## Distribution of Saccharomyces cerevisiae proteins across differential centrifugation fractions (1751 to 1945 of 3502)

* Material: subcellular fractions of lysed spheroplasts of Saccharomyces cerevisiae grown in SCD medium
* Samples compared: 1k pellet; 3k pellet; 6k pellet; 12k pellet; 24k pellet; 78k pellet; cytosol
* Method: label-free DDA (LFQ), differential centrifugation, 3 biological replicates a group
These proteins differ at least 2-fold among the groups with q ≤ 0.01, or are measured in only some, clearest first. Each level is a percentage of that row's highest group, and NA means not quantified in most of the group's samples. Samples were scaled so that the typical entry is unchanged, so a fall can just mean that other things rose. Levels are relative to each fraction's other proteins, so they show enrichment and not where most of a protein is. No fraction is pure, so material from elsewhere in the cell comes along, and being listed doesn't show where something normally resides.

Gene	Protein id	1k pellet	3k pellet	6k pellet	12k pellet	24k pellet	78k pellet	cytosol
DDR48	P18899	18	25	24	15	12	NA	100
PMT7	Q06644	44	56	100	33	8	NA	NA
ACO2	P39533	65	100	21	NA	NA	NA	NA
SPC19	Q03954	36	16	7	9	19	100	24
YKR018C	P36114	25	30	32	34	23	5	100
MAK11	P20484	33	29	38	46	72	100	34
ATG20	Q07528	NA	NA	7	36	57	100	19
MDM20	Q12387	51	72	100	58	51	91	24
HSM3	P38348	12	11	14	10	5	NA	100
SPC42	P36094	19	44	100	19	NA	NA	NA
RSM25	P40496	86	100	20	NA	NA	NA	NA
DDI1	P40087	18	23	24	27	17	NA	100
NNF2	P53253	83	100	87	53	12	NA	NA
POL5	P39985	42	31	41	58	81	100	30
YCR051W	P25631	18	20	17	19	18	NA	100
RFC5	P38251	38	30	30	37	49	100	27
RKM4	Q12504	16	25	20	17	18	19	100
TRP4	P07285	26	29	24	28	31	34	100
RPS9A	O13516	26	22	15	18	43	100	35
UBP6	P43593	54	43	36	25	23	23	100
ECM30	Q06673	NA	NA	12	68	100	46	NA
STV1	P37296	17	15	33	83	100	32	NA
BBC1	P47068	61	71	100	67	33	24	54
DBP7	P36120	56	46	58	63	78	100	26
MTR3	P48240	25	14	18	21	39	100	45
POP4	P38336	NA	NA	NA	11	28	100	29
LSM1	P47017	100	81	98	65	46	21	17
EAF1	Q06337	21	11	19	48	93	100	NA
ALG6	Q12001	70	83	100	35	10	NA	NA
RPN2	P32565	58	49	38	27	27	30	100
FMP40	Q08968	68	100	6	NA	NA	NA	NA
RSA3	Q05942	38	31	46	77	100	90	19
ECM21	P38167	30	24	74	100	69	24	6
DUG2	P38149	15	19	14	24	19	5	100
NTH1	P32356	17	24	18	30	46	100	44
FET4	P40988	89	100	87	81	54	11	NA
SUI1	P32911	41	31	28	33	45	100	84
MCT1	Q12283	84	100	19	NA	NA	NA	NA
SNF2	P22082	84	73	55	69	100	76	6
USA1	Q03714	60	77	100	36	8	NA	NA
HFA1	P32874	76	100	12	24	NA	79	16
HHT1	P61830	79	62	50	64	96	100	15
PET191	Q02772	93	100	25	28	8	NA	NA
LAM6	Q08001	74	100	67	10	NA	NA	NA
RGD1	P38339	47	46	62	100	88	90	12
CHS6	P40955	7	6	11	24	45	100	19
YBP2	P53169	15	NA	15	12	17	NA	100
CYK3	Q07533	10	12	34	45	65	100	27
DIM1	P41819	47	35	27	35	47	100	60
RPT4	P53549	69	55	40	27	27	21	100
MTC1	P47018	30	27	26	40	46	47	100
RPP1	P38786	31	25	28	31	47	100	45
VAR1	P02381	84	100	24	3	NA	27	NA
TMN2	Q04562	12	12	29	99	100	13	NA
CSL4	P53859	34	27	26	31	50	100	50
GNT1	Q12096	18	14	33	93	100	24	NA
EDC1	P53080	NA	NA	NA	13	26	100	16
VPS15	P22219	43	58	100	60	24	18	9
RPA135	P22138	34	29	59	82	97	100	32
YGL117W	P53133	19	21	21	17	22	NA	100
NSE4	P43124	8	24	77	97	100	33	NA
ASI2	P53895	11	20	100	8	NA	NA	NA
YLR257W	Q06146	32	32	25	29	33	45	100
YNL040W	P53960	7	12	8	7	6	6	100
GEF1	P37020	23	23	37	83	100	33	NA
SEC7	P11075	36	33	25	29	33	33	100
NUP116	Q02630	37	66	100	23	3	6	NA
HBN1	Q96VH4	72	99	32	10	NA	NA	100
DHR2	P36009	39	31	41	52	77	100	19
DBP10	Q12389	31	25	25	28	42	100	34
PGC1	Q08959	100	94	71	64	62	4	NA
EXG2	P52911	81	84	100	70	25	NA	NA
NOP8	Q08287	44	29	55	75	100	95	24
ERJ5	P43613	86	87	100	49	17	NA	NA
YPR063C	Q12160	63	80	100	48	18	NA	NA
GLR1	P41921	51	63	36	32	46	100	40
SET2	P46995	23	39	53	52	62	100	51
YLR225C	Q05948	30	47	100	83	64	57	18
MNT2	P53059	26	17	62	100	88	11	NA
TAF9	Q05027	75	72	73	88	100	83	17
PCC1	Q3E833	25	26	18	19	13	13	100
MBF1	O14467	34	29	27	40	64	100	26
DNF1	P32660	46	43	51	95	100	35	NA
UBX2	Q04228	83	98	100	51	18	NA	NA
RTK1	Q12100	26	15	24	29	41	100	9
RRP1	P35178	32	24	34	33	49	100	31
YET1	P35723	72	93	100	48	16	NA	NA
PBS2	P08018	34	29	23	30	43	100	38
SSL1	Q04673	33	42	51	61	72	100	17
SPB1	P25582	36	28	33	30	43	100	32
OPI3	P05375	48	66	100	63	19	NA	NA
NSA1	P53136	36	30	32	31	45	100	30
VPS5	Q92331	26	30	52	78	100	87	24
NTG1	P31378	NA	NA	NA	5	18	100	NA
PWP1	P21304	30	26	24	32	50	100	62
YMR315W	Q04869	25	31	26	31	39	50	100
ADD37	Q03233	17	18	27	66	100	87	18
YJL068C	P40363	10	10	11	10	8	NA	100
UBP14	P38237	13	17	10	10	11	NA	100
LYS21	Q12122	38	40	29	30	32	32	100
FYV7	Q12247	15	12	13	15	40	100	19
ALY2	P47029	13	17	73	81	70	100	16
SPE4	Q12455	23	14	14	20	21	NA	100
YMR074C	Q04773	22	25	27	26	27	22	100
MPD1	Q12404	81	89	100	45	15	NA	NA
PDH1	Q12428	82	100	7	NA	NA	NA	NA
NAM8	Q00539	76	68	77	69	100	71	16
YKT6	P36015	60	65	89	95	72	24	100
YJR142W	P47173	9	8	7	7	9	NA	100
SAM50	P53969	77	100	21	NA	NA	NA	NA
NSA2	P40078	38	30	33	28	39	100	29
REE1	P40893	12	20	23	17	14	NA	100
JJJ1	P53863	15	10	34	19	36	100	49
MSC1	Q03104	21	38	100	15	16	53	14
KES1	P35844	31	50	100	92	73	48	28
CAB1	Q04430	19	23	16	16	16	3	100
FZO1	P38297	87	100	29	7	3	7	NA
RBG2	P53295	36	27	32	45	72	100	68
DIP5	P53388	46	46	77	100	70	16	NA
GLT1	Q12680	45	40	31	36	45	77	100
TFA1	P36100	38	25	19	28	43	100	41
TRM11	Q12463	17	22	17	17	21	NA	100
SUB2	Q07478	47	42	32	32	36	40	100
BCP1	Q06338	28	23	27	24	29	20	100
LIP5	P32875	74	100	23	NA	NA	NA	NA
TPO5	P36029	24	26	46	90	100	24	NA
CNA1	P23287	15	15	18	23	13	NA	100
APL6	P46682	35	26	33	41	50	100	91
RRP3	P38712	40	30	34	41	60	100	26
AST2	P39945	15	20	39	88	100	9	NA
GIS4	Q04233	100	74	74	62	11	NA	16
SHQ1	P40486	5	11	6	13	12	11	100
YRA1	Q12159	75	57	45	37	52	100	30
SEC20	P28791	70	100	94	48	7	NA	NA
TFG1	P41895	57	44	27	25	35	56	100
FCY2	P17064	38	36	45	100	87	21	NA
SPT6	P23615	55	47	33	26	33	31	100
SHE4	P51534	15	17	10	25	44	39	100
OXA1	P39952	84	100	23	NA	NA	NA	NA
RRP36	Q12481	35	20	25	35	54	100	31
TMA46	Q12000	40	36	26	40	64	100	27
RPP2A	P05319	25	19	20	30	44	100	32
ACK1	Q07622	26	26	56	100	68	66	10
ORC5	P50874	67	59	90	81	100	90	15
ELP6	Q04868	24	25	30	44	63	100	48
CDC21	P06785	30	26	20	23	28	24	100
ZWF1	P11412	31	34	33	37	50	87	100
LAM1	P38851	100	98	75	54	7	NA	NA
YFR018C	P43599	62	84	100	36	12	NA	NA
TVP23	P38962	16	16	30	81	100	41	NA
GCD6	P32501	45	33	25	29	39	70	100
SUP35	P05453	37	34	31	36	49	100	42
MRF1	P30775	54	100	16	NA	NA	NA	NA
ASG1	P40467	22	39	70	93	100	81	11
ATP25	Q03153	80	100	13	NA	NA	NA	NA
RRP42	Q12277	26	22	20	24	42	100	37
ADE8	P04161	16	20	16	16	13	NA	100
UBA4	P38820	14	13	10	17	16	8	100
VPS38	Q05919	17	19	100	41	7	NA	NA
LCP5	P40079	50	31	35	51	77	100	40
QCR10	P37299	83	100	24	NA	NA	NA	NA
WWM1	P43582	46	54	43	58	44	14	100
ARO1	P08566	32	34	32	37	45	65	100
COS1/COS3/COS2	P53822	86	90	100	78	58	17	NA
DCR2	Q05924	20	18	36	100	92	22	NA
MPS3	P47069	25	49	100	24	NA	NA	NA
TIF3	P34167	34	28	27	40	59	100	57
YLR118C	Q12354	100	91	20	13	13	NA	65
EMW1	P42842	33	35	30	32	36	34	100
PRE5	P40302	56	47	39	30	32	31	100
FMP10	P40098	80	100	28	4	NA	NA	NA
NIP7	Q08962	33	33	41	41	59	100	31
MGM101	P32787	100	98	23	NA	NA	NA	NA
TMA19	P35691	31	38	32	40	52	85	100
PTC3	P34221	25	30	22	21	17	NA	100
NAR1	P23503	9	NA	5	14	34	100	46
RLP24	Q07915	36	28	32	32	49	100	28
HIF1	Q12373	18	12	14	14	16	NA	100
RPA43	P46669	31	27	63	83	98	100	35
YOL107W	Q12239	18	19	34	81	100	46	NA
BNA6	P43619	13	15	13	18	11	NA	100
SGD1	Q06132	37	14	22	39	63	100	43
RRP15	Q06511	39	30	39	53	74	100	32
ANR2	P36090	74	87	100	55	32	NA	NA
LCB3	P47013	71	86	100	41	16	NA	NA
ZNG1	P53729	15	16	9	13	15	NA	100
NOC4	Q06512	46	20	31	42	66	100	34
ALT2	P52892	64	62	44	47	47	17	100
RSM22	P36056	67	100	23	NA	NA	NA	NA
UBC7	Q02159	81	96	100	32	9	NA	NA
FAD1	P38913	79	72	100	59	17	NA	51
TPS3	P38426	40	37	28	37	50	89	100
RPL34A/RPL34B	P87262	22	19	14	21	35	100	30
SNU13	P39990	56	47	58	75	100	97	23
YBR096W	P38256	78	83	100	54	21	NA	NA